## Polar exometabolites in spent medium of axenic Phaeodactylum tricornutum cultures over 12 days of growth (HILIC positive mode)

Phaeodactylum tricornutum is a model marine diatom, and the small molecules it releases are thought to shape the bacteria that live around algal cells. Axenic cultures were harvested 0, 3, 6, 9 and 12 days after inoculation. The spent medium was filtered and its dissolved organic compounds concentrated by solid-phase extraction before identification against authentic standards.

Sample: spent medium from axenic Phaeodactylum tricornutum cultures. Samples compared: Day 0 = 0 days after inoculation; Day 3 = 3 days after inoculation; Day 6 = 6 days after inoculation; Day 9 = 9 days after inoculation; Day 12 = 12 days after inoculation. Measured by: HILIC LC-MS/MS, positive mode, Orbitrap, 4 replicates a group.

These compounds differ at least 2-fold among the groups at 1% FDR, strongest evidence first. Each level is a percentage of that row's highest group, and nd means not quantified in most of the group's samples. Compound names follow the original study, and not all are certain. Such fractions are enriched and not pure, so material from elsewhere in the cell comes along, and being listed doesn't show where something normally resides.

5'-Methylthioadenosine: Day 0 = <1, Day 3 = 5, Day 6 = 37, Day 9 = 100, Day 12 = 94; Thymine: Day 0 = <1, Day 3 = 10, Day 6 = 58, Day 9 = 100, Day 12 = 71; Uracil: Day 0 = <1, Day 3 = 3, Day 6 = 17, Day 9 = 71, Day 12 = 100; 5'-Deoxyadenosine or 2'-Deoxyadenosine: Day 0 = 1, Day 3 = 9, Day 6 = 53, Day 9 = 56, Day 12 = 100; Guanine: Day 0 = <1, Day 3 = <1, Day 6 = 5, Day 9 = 100, Day 12 = 55; Cytosine: Day 0 = 1, Day 3 = 8, Day 6 = 40, Day 9 = 81, Day 12 = 100; Pyridoxine: Day 0 = 1, Day 3 = 2, Day 6 = 4, Day 9 = 32, Day 12 = 100; Adenosine: Day 0 = 3, Day 3 = 7, Day 6 = 34, Day 9 = 89, Day 12 = 100; Thiamine: Day 0 = 6, Day 3 = 5, Day 6 = 12, Day 9 = 60, Day 12 = 100; Cytidine: Day 0 = 5, Day 3 = 6, Day 6 = 26, Day 9 = 66, Day 12 = 100; Indole-3-acetaldehyde: Day 0 = 6, Day 3 = 10, Day 6 = 26, Day 9 = 59, Day 12 = 100; 4-Methoxyphenylacetic acid: Day 0 = 4, Day 3 = 4, Day 6 = 6, Day 9 = 10, Day 12 = 100; Riboflavin: Day 0 = 11, Day 3 = 43, Day 6 = 32, Day 9 = 59, Day 12 = 100; Biotin: Day 0 = 16, Day 3 = 25, Day 6 = 34, Day 9 = 86, Day 12 = 100.

Nucleobases and nucleosides such as thymine, uracil, cytosine, guanine, adenosine and cytidine build up in the medium as the culture ages, together with 5'-methylthioadenosine, a by-product of S-adenosylmethionine use in polyamine synthesis. Most compounds are highest at day 9 or day 12. B vitamins, including pyridoxine, riboflavin, thiamine and biotin, also rise over time.